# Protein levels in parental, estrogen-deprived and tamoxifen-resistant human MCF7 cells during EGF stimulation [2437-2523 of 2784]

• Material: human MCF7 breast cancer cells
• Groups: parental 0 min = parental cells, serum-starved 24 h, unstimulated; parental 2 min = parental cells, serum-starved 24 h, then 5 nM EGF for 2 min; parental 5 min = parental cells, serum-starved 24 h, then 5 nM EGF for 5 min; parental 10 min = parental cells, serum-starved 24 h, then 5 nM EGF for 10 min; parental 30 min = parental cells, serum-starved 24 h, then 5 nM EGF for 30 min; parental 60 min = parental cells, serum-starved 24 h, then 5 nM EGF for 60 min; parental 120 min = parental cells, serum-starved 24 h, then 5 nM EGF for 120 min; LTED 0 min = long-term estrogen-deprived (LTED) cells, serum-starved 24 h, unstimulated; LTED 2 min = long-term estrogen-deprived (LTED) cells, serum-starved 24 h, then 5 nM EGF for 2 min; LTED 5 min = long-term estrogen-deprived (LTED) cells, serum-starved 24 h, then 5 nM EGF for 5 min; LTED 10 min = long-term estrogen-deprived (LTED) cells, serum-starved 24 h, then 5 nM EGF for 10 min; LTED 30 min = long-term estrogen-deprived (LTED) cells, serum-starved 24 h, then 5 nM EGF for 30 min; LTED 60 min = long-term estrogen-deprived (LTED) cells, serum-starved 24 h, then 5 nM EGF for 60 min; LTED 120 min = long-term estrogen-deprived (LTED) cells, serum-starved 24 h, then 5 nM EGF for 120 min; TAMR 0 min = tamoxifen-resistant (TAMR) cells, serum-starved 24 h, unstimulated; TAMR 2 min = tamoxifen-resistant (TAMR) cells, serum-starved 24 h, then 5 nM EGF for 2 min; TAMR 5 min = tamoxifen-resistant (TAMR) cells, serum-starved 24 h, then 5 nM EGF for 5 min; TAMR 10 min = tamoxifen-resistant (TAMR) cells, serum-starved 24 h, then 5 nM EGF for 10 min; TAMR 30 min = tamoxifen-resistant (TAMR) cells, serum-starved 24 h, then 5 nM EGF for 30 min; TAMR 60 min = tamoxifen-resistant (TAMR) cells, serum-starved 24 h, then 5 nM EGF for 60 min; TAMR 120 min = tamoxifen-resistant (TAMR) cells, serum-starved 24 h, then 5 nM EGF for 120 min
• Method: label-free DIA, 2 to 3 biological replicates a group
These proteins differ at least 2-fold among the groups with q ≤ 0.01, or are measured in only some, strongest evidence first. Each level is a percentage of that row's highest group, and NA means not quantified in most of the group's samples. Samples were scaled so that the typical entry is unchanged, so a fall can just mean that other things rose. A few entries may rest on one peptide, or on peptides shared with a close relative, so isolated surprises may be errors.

| gene | description | parental 0 min | parental 2 min | parental 5 min | parental 10 min | parental 30 min | parental 60 min | parental 120 min | LTED 0 min | LTED 2 min | LTED 5 min | LTED 10 min | LTED 30 min | LTED 60 min | LTED 120 min | TAMR 0 min | TAMR 2 min | TAMR 5 min | TAMR 10 min | TAMR 30 min | TAMR 60 min | TAMR 120 min |
| --- | --- | --- | --- | --- | --- | --- | --- | --- | --- | --- | --- | --- | --- | --- | --- | --- | --- | --- | --- | --- | --- | --- |
| C1orf216 | UPF0500 protein C1orf216 | 82 | 70 | 75 | 79 | 80 | 100 | 92 | 43 | 41 | NA | 32 | 43 | NA | 50 | NA | NA | NA | NA | NA | NA | NA |
| SMIM13 | Small integral membrane protein 13 | 25 | 42 | 38 | 41 | 36 | 23 | 36 | 26 | 100 | 62 | 69 | 52 | 48 | 59 | 55 | 55 | 54 | 65 | 47 | 42 | 49 |
| HMGN3 | High mobility group nucleosome-binding domain-containing protein 3 | 34 | 53 | 40 | 47 | 47 | 32 | 32 | 71 | 77 | 67 | 88 | 66 | 68 | 100 | 47 | 48 | 52 | 52 | 42 | 41 | 48 |
| XPNPEP3 | Xaa-Pro aminopeptidase 3 | 86 | 94 | 91 | 95 | 95 | 100 | 82 | 47 | 40 | 43 | 45 | 47 | 45 | 45 | 65 | 82 | 65 | 70 | 74 | 72 | 75 |
| MBTPS2 | Membrane-bound transcription factor site-2 protease | 62 | 54 | 60 | 62 | 60 | 56 | 51 | 31 | 42 | 35 | 38 | 46 | 37 | 33 | 76 | 95 | 100 | 80 | 84 | 82 | 75 |
| PRR14 | Proline-rich protein 14 | 78 | 89 | 100 | 96 | 88 | 93 | 82 | 56 | 49 | 69 | 64 | 59 | 69 | 66 | 65 | 81 | 71 | 58 | 80 | 62 | 55 |
| SENP7 | Sentrin-specific protease 7 | 75 | 60 | 65 | 66 | 67 | 60 | 66 | 86 | 89 | 100 | 89 | 72 | 81 | 89 | 30 | 55 | 45 | 28 | 53 | 40 | 35 |
| UGCG | Ceramide glucosyltransferase | 40 | 57 | 64 | 63 | 57 | 69 | 61 | 99 | 79 | 84 | 82 | 98 | 100 | 96 | NA | NA | 74 | NA | 47 | NA | 37 |
| POMGNT1 | Protein O-linked-mannose beta-1,2-N-acetylglucosaminyltransferase 1 | 61 | 55 | 57 | 62 | 61 | 56 | 56 | 88 | 44 | 66 | 63 | 69 | 72 | 62 | 95 | 94 | 100 | 94 | 93 | 91 | 100 |
| KCT2 | Keratinocyte-associated transmembrane protein 2 | 55 | 54 | 64 | 56 | 64 | 58 | 52 | 59 | 49 | 59 | 42 | 53 | 50 | 41 | 85 | 84 | 94 | 85 | 88 | 68 | 100 |
| SET | Protein SET | 71 | 56 | 62 | 56 | 59 | 61 | 64 | 53 | 55 | 56 | 49 | 54 | 52 | 49 | 100 | 86 | 98 | 84 | 86 | 80 | 84 |
| PBLD | Phenazine biosynthesis-like domain-containing protein | 53 | 63 | 70 | 76 | 71 | 66 | 50 | 78 | 90 | 90 | 91 | 100 | 97 | 90 | 51 | 40 | 56 | 57 | 59 | 63 | 53 |
| MAP3K3 | Mitogen-activated protein kinase kinase kinase 3 | 57 | 67 | NA | 60 | 57 | 56 | NA | 93 | 100 | 18 | 38 | NA | 86 | NA | NA | 70 | 94 | 69 | 75 | NA | NA |
| THUMPD2 | U6 snRNA (guanine-N(2))-methyltransferase THUMPD2 | 51 | 100 | 73 | 76 | 83 | 66 | NA | NA | NA | NA | NA | 60 | NA | NA | NA | 21 | NA | NA | NA | NA | NA |
| ASPM | Abnormal spindle-like microcephaly-associated protein | 70 | 69 | 74 | 75 | 79 | 80 | 97 | 56 | 41 | 68 | 65 | 68 | 57 | 63 | 95 | 93 | 80 | 88 | 95 | 100 | 90 |
| R3HDM2 | R3H domain-containing protein 2 | 85 | 95 | 100 | 100 | 72 | 60 | 88 | 31 | 37 | NA | 61 | 48 | 30 | 47 | 48 | 50 | NA | NA | 46 | NA | 63 |
| ORAI1 | Calcium release-activated calcium channel protein 1 | 42 | 47 | 40 | 47 | 36 | 28 | 32 | 38 | NA | 31 | 47 | 42 | 42 | 39 | 100 | 78 | 98 | 63 | 66 | 68 | 67 |
| RMDN2 | Regulator of microtubule dynamics protein 2 | 53 | NA | 32 | 47 | 46 | 33 | 44 | NA | NA | NA | NA | NA | NA | NA | NA | 100 | NA | NA | NA | NA | NA |
| GPS2 | G protein pathway suppressor 2 | 51 | 73 | 82 | 100 | 70 | 56 | 84 | 24 | 26 | 64 | 79 | NA | 27 | 70 | 60 | 99 | 97 | 89 | 92 | 57 | 90 |
| SLC35A2 | UDP-galactose translocator | 51 | 51 | 50 | 36 | 51 | 59 | 54 | 74 | 65 | 67 | 62 | 72 | 68 | 58 | 100 | 96 | 85 | 88 | 83 | 89 | 91 |
| TMEM134 | Transmembrane protein 134 | 84 | 85 | 78 | 89 | 89 | 85 | 100 | 31 | 19 | 48 | 54 | 80 | 64 | 50 | 58 | 61 | 48 | 56 | 62 | 63 | 58 |
| POLR2K | DNA-directed RNA polymerases I, II, and III subunit RPABC4 | 65 | 71 | 62 | 52 | 59 | 60 | 59 | 84 | 86 | 86 | 89 | 84 | 95 | 100 | 54 | 43 | 47 | 41 | 48 | 49 | 47 |
| COX6A1 | Cytochrome c oxidase subunit 6A1, mitochondrial | 75 | 65 | 67 | 72 | 69 | 66 | 64 | 56 | 48 | 57 | 56 | 53 | 57 | 57 | 97 | 82 | 100 | 81 | 82 | 87 | 79 |
| MND1 | Meiotic nuclear division protein 1 homolog | 54 | 57 | 53 | 58 | 53 | 56 | 52 | 91 | 92 | 88 | 91 | 96 | 100 | 91 | 48 | 60 | 47 | 58 | 58 | 58 | 55 |
| NEK1 | Serine/threonine-protein kinase Nek1 | 78 | 87 | 80 | 81 | 85 | 100 | 86 | 36 | 46 | 64 | 64 | 56 | 67 | 79 | 44 | 49 | 59 | 56 | 53 | 68 | 55 |
| TGIF1 | Homeobox protein TGIF1 | 40 | 46 | 100 | 81 | 70 | 51 | 91 | 20 | 29 | 32 | 61 | 22 | 34 | 56 | 59 | 56 | 58 | NA | 53 | NA | 64 |
| SKA3 | Spindle and kinetochore-associated protein 3 | 100 | 86 | 80 | 90 | 88 | 97 | 92 | 84 | 82 | 92 | 87 | 77 | 78 | 87 | 61 | 64 | 59 | 60 | 56 | 52 | 49 |
| TBC1D16 | TBC1 domain family member 16 | 100 | 94 | 89 | 76 | 75 | 98 | 86 | NA | NA | NA | NA | NA | NA | NA | NA | 42 | NA | NA | NA | NA | 41 |
| RINT1 | RAD50-interacting protein 1 | 66 | 61 | 62 | 50 | 63 | 61 | 62 | 100 | 81 | 92 | 80 | 89 | 95 | 82 | 47 | 71 | 66 | 68 | 75 | 65 | 62 |
| E2F8 | Transcription factor E2F8 | NA | NA | NA | NA | NA | 92 | 100 | 55 | NA | 65 | 52 | 56 | 69 | 62 | NA | 27 | NA | NA | NA | NA | NA |
| DSG2 | Desmoglein-2 | 58 | 64 | 64 | 66 | 61 | 61 | 48 | 69 | 71 | 71 | 65 | 71 | 67 | 65 | 95 | 79 | 100 | 76 | 82 | 90 | 66 |
| TEDC2 | Tubulin epsilon and delta complex protein 2 | 37 | 47 | 42 | 47 | 43 | 40 | 45 | 93 | 100 | 78 | 74 | 22 | 69 | 72 | NA | NA | NA | NA | NA | NA | NA |
| SMUG1 | Single-strand selective monofunctional uracil DNA glycosylase | 96 | 95 | 97 | 96 | 94 | 100 | 97 | 59 | 32 | 69 | 74 | 68 | 69 | 72 | 73 | 79 | 73 | 77 | 78 | 69 | 74 |
| ASB7 | Ankyrin repeat and SOCS box protein 7 | 35 | 30 | 38 | 53 | 45 | NA | 30 | NA | NA | NA | NA | 100 | NA | NA | NA | NA | NA | NA | NA | NA | NA |
| ACBD7 | Acyl-CoA-binding domain-containing protein 7 | 100 | 84 | 85 | 77 | 81 | 73 | 84 | 72 | 96 | 62 | 88 | 62 | 62 | 73 | 59 | 33 | 52 | 49 | 35 | 55 | 49 |
| WHR1 | Winged helix repair factor 1 | 46 | 48 | 46 | 50 | 50 | 41 | 48 | 89 | 97 | 91 | 100 | 75 | 91 | 85 | 74 | 65 | 71 | 77 | 88 | 79 | 69 |
| MNT | Max-binding protein MNT | 97 | 88 | 93 | 93 | 92 | 100 | 94 | 65 | 80 | 69 | 65 | 80 | 78 | 88 | 54 | 49 | 51 | 46 | 62 | 52 | 58 |
| ATRAID | All-trans retinoic acid-induced differentiation factor | 90 | 100 | 81 | 64 | 68 | 96 | 66 | NA | 35 | NA | NA | NA | NA | 37 | NA | NA | NA | NA | NA | NA | NA |
| ALAS1 | 5-aminolevulinate synthase, non-specific, mitochondrial | 43 | NA | 42 | 48 | 44 | 50 | 57 | 95 | 68 | 89 | 90 | 100 | 91 | 93 | 76 | 83 | 71 | 96 | 77 | 69 | 79 |
| SP110 | Sp110 nuclear body protein | 100 | 92 | 92 | 87 | 83 | 76 | 90 | NA | NA | NA | NA | 31 | NA | 33 | NA | NA | NA | NA | NA | NA | NA |
| WDR75 | WD repeat-containing protein 75 | 95 | 90 | 90 | 100 | 80 | 76 | 80 | 57 | 54 | 58 | 50 | 50 | 48 | 45 | 87 | 82 | 78 | 72 | 71 | 68 | 59 |
| RDH10 | Retinol dehydrogenase 10 | 27 | 32 | NA | 28 | NA | NA | NA | NA | NA | NA | NA | NA | NA | NA | 67 | 66 | 58 | 57 | 76 | 100 | 89 |
| PEX7 | Peroxisomal targeting signal 2 receptor | 45 | 48 | 54 | 52 | 57 | 49 | 55 | 100 | 71 | 77 | 82 | 89 | 88 | 88 | NA | 54 | 58 | 48 | 50 | 43 | 49 |
| RNF168 | E3 ubiquitin-protein ligase RNF168 | 54 | 52 | 52 | 47 | 46 | 51 | 50 | 40 | 94 | 100 | 91 | 98 | 96 | 94 | 48 | 44 | 45 | 46 | 45 | 35 | 44 |
| SLX4 | Structure-specific endonuclease subunit SLX4 | 63 | 85 | 80 | 78 | 59 | 45 | 85 | 62 | 90 | 100 | 97 | 84 | 89 | 100 | 50 | 51 | 65 | 61 | 50 | 39 | 55 |
| TIMM17A | Mitochondrial import inner membrane translocase subunit Tim17-A | 100 | 87 | 81 | 96 | 97 | 74 | 80 | 29 | 59 | 55 | 53 | 87 | 72 | 57 | 44 | 43 | 65 | 44 | 56 | 39 | 61 |
| NADK | NAD kinase | 79 | 79 | 86 | 98 | 100 | 97 | 84 | 54 | 49 | 52 | 56 | 56 | 61 | 56 | 62 | 54 | 42 | 53 | 48 | 58 | 44 |
| RAB6B | Ras-related protein Rab-6B | 34 | 50 | 47 | 44 | 45 | 37 | 45 | 100 | 56 | 54 | 55 | 60 | 52 | 52 | 49 | 34 | 38 | 32 | 40 | 38 | 34 |
| GRN | Progranulin | 70 | 73 | 72 | 70 | 77 | 85 | 83 | 85 | 100 | 90 | 92 | 85 | 91 | 100 | 57 | 55 | 69 | 49 | 47 | 41 | 56 |
| DCDC2 | Doublecortin domain-containing protein 2 | 73 | 70 | 62 | 70 | 65 | 61 | 70 | 41 | 39 | 41 | 40 | 42 | 39 | 40 | 61 | 69 | 100 | 75 | 78 | 62 | 80 |
| RAD54B | DNA repair and recombination protein RAD54B | 71 | 76 | 72 | 67 | 78 | 74 | 71 | 86 | 63 | 84 | 100 | 83 | 94 | 93 | 55 | 49 | 43 | 62 | 54 | 49 | 54 |
| PEX2 | Peroxisome biogenesis factor 2 | NA | 43 | 32 | NA | NA | NA | NA | 66 | 70 | 85 | 100 | 80 | 49 | 75 | NA | 33 | 59 | 38 | NA | NA | 26 |
| HIGD2A | HIG1 domain family member 2A, mitochondrial | 92 | 72 | 83 | 70 | 67 | 91 | 67 | 51 | 70 | 59 | 52 | 64 | 67 | 42 | 76 | 74 | 100 | 89 | 92 | 94 | 86 |
| ZNF276 | Zinc finger protein 276 | 61 | 71 | 63 | 63 | 62 | 63 | 67 | 42 | 95 | 100 | 92 | 89 | 95 | 92 | 42 | 34 | 37 | 51 | 49 | 39 | 35 |
| SLC25A30 | Kidney mitochondrial carrier protein 1 | 98 | 86 | 99 | 91 | 91 | 82 | 97 | 55 | 58 | 57 | 59 | 40 | 38 | 46 | 83 | 93 | 100 | 81 | 85 | 87 | 93 |
| C15orf40 | UPF0235 protein C15orf40 | 76 | 77 | 70 | 74 | 80 | 70 | 78 | 70 | 100 | 97 | 96 | 79 | 88 | 87 | 50 | 56 | 49 | 56 | 59 | 51 | 58 |
| TMEM184A | Transmembrane protein 184A | 80 | 66 | 77 | 77 | 72 | 70 | 68 | 54 | NA | 75 | 62 | 100 | 78 | 53 | NA | 32 | 39 | NA | NA | 29 | 28 |
| DOK1 | Docking protein 1 | 76 | 100 | 80 | 77 | 66 | 79 | 82 | 92 | 45 | 65 | 78 | 76 | 68 | 70 | 55 | 64 | 69 | 54 | 36 | 23 | 58 |
| QSER1 | Glutamine and serine-rich protein 1 | 92 | 98 | 90 | 83 | 86 | 88 | 89 | 58 | 57 | 62 | 59 | 48 | 65 | 62 | 90 | 100 | 93 | 86 | 92 | 88 | 78 |
| TTC12 | Tetratricopeptide repeat protein 12 | 72 | 74 | 67 | 76 | 75 | 76 | 61 | 56 | 100 | 80 | 68 | 78 | 90 | 80 | 41 | 39 | 41 | 35 | 46 | 38 | 41 |
| SLC7A6OS | Probable RNA polymerase II nuclear localization protein SLC7A6OS | 51 | 53 | 54 | 41 | 45 | 57 | 54 | 87 | 89 | 79 | 77 | 80 | 64 | 72 | 76 | 82 | 68 | 85 | 90 | 87 | 100 |
| KLHL42 | Kelch-like protein 42 | 90 | 100 | 92 | 82 | 91 | 92 | 94 | 90 | 64 | 59 | 70 | 71 | 74 | 68 | NA | NA | NA | NA | 40 | NA | NA |
| ZNF460 | Zinc finger protein 460 | 79 | 100 | 72 | 91 | 86 | 74 | 96 | 99 | 86 | 82 | 89 | 94 | 96 | 91 | 62 | 44 | 69 | 45 | 49 | 51 | 55 |
| IFT81 | Intraflagellar transport protein 81 homolog | 92 | 86 | 90 | 88 | 85 | 100 | 76 | 82 | 95 | 76 | 86 | 81 | 70 | 75 | 57 | 51 | 60 | 51 | 49 | 61 | 42 |
| MPLKIP | M-phase-specific PLK1-interacting protein | 83 | 85 | 89 | 77 | 80 | 81 | 87 | 83 | 89 | 83 | 74 | 67 | 80 | 100 | 74 | 64 | 55 | 62 | 56 | 41 | 68 |
| ZNF780A | Zinc finger protein 780A | 100 | 74 | 96 | 98 | 81 | 92 | 94 | 37 | 40 | NA | NA | 54 | NA | NA | 33 | NA | NA | NA | 39 | 42 | 38 |
| JRK | Jerky protein homolog | 100 | 81 | 80 | 87 | 80 | 82 | 81 | 40 | 35 | 40 | 53 | 44 | 54 | 47 | 70 | 55 | NA | 58 | NA | 62 | 61 |
| TMEM231 | Transmembrane protein 231 | 65 | NA | 69 | 64 | NA | 100 | 74 | 33 | NA | NA | 41 | NA | 27 | 25 | 62 | 55 | 55 | 57 | 53 | 87 | 48 |
| RBIS | Ribosomal biogenesis factor | 90 | 98 | 93 | 93 | 99 | 93 | 100 | 77 | 70 | 67 | 71 | 64 | 70 | 76 | 57 | 59 | 87 | 50 | 48 | 49 | 55 |
| SLC35F5 | Solute carrier family 35 member F5 | NA | 93 | 93 | 100 | 98 | 89 | 87 | NA | NA | NA | NA | NA | NA | NA | NA | 31 | NA | NA | NA | NA | NA |
| MTF2 | Metal-response element-binding transcription factor 2 | 73 | 68 | 75 | 83 | 79 | 65 | 72 | 92 | 86 | 96 | 87 | 96 | 99 | 100 | 42 | 64 | 61 | 44 | 49 | 52 | 55 |
| FBXL17 | F-box/LRR-repeat protein 17 | 86 | 81 | 90 | 91 | 88 | 89 | 100 | 54 | 34 | 33 | 73 | 77 | 64 | 57 | NA | 53 | 54 | 45 | 52 | NA | 44 |
| PLCD1 | 1-phosphatidylinositol 4,5-bisphosphate phosphodiesterase delta-1 | 29 | 33 | 34 | 35 | 45 | 33 | 47 | 100 | NA | 27 | 43 | 39 | 25 | 41 | NA | NA | NA | NA | NA | NA | NA |
| IFT122 | Intraflagellar transport protein 122 homolog | 95 | 90 | 87 | 93 | 90 | 85 | 88 | 62 | 48 | 57 | 79 | 91 | 100 | 92 | NA | 42 | NA | 56 | 40 | 37 | 36 |
| PIGM | GPI alpha-1,4-mannosyltransferase I, catalytic subunit | 63 | 47 | 67 | 55 | 51 | 54 | 56 | NA | NA | 33 | NA | 43 | 34 | NA | 93 | 100 | 72 | 93 | 87 | 76 | 83 |
| SKA1 | SKA complex subunit 1 | 100 | 87 | 93 | 85 | 80 | 77 | 77 | 89 | 92 | 75 | 81 | 81 | 93 | 86 | 49 | 45 | 54 | 49 | 46 | 51 | 56 |
| AMOTL2 | Angiomotin-like protein 2 | 64 | 70 | 60 | 69 | 57 | 53 | 56 | 84 | 87 | 83 | 90 | 84 | 100 | 87 | 56 | 46 | NA | 45 | 43 | 43 | 55 |
| OFD1 | Centriole and centriolar satellite protein OFD1 | 80 | 84 | 88 | 79 | 77 | 71 | 82 | 100 | 92 | 75 | 84 | 79 | 80 | 91 | 46 | 51 | 59 | 46 | 53 | 47 | 51 |
| AMN1 | Protein AMN1 homolog | 73 | 74 | 78 | 81 | 67 | 64 | 75 | 48 | NA | 63 | 45 | 28 | 27 | 100 | NA | NA | NA | NA | NA | NA | NA |
| RGPD5 | RANBP2-like and GRIP domain-containing protein 5/6 | 39 | NA | NA | NA | NA | 40 | NA | 100 | 67 | 86 | 97 | 78 | 91 | 89 | 52 | NA | NA | NA | 60 | 32 | NA |
| MAP2 | Microtubule-associated protein 2 | 51 | 41 | NA | 26 | 34 | 49 | NA | 51 | 58 | 46 | 86 | 64 | 96 | 100 | 44 | 36 | 26 | NA | 44 | 36 | 39 |
| SEPTIN6 | Septin-6 | 65 | 52 | 60 | 41 | 55 | 63 | 51 | NA | NA | NA | NA | NA | NA | 39 | 69 | 100 | 70 | 75 | 87 | NA | 77 |
| KLF13 | Krueppel-like factor 13 | 37 | 100 | 62 | 79 | 69 | 57 | 35 | NA | NA | NA | NA | NA | NA | NA | NA | NA | NA | NA | NA | NA | NA |
| CENPT | Centromere protein T | 71 | 75 | 66 | 79 | 62 | 59 | 60 | 83 | 88 | 83 | 97 | 88 | 83 | 100 | 50 | 54 | 56 | 54 | 43 | 43 | 49 |
| HERPUD2 | Homocysteine-responsive endoplasmic reticulum-resident ubiquitin-like domain member 2 protein | 80 | 96 | 85 | 89 | 83 | 72 | 86 | 83 | 94 | NA | 93 | 93 | NA | 100 | NA | NA | NA | NA | NA | 38 | 42 |
| MAP3K1 | Mitogen-activated protein kinase kinase kinase 1 | 100 | 89 | 66 | 62 | 74 | 89 | 81 | NA | NA | NA | NA | NA | NA | NA | NA | 32 | NA | 43 | 30 | NA | NA |
| CADM1 | Cell adhesion molecule 1 | 97 | 89 | 100 | 90 | 80 | 88 | 76 | NA | NA | NA | NA | NA | NA | NA | 36 | 55 | 51 | 52 | 59 | 43 | 53 |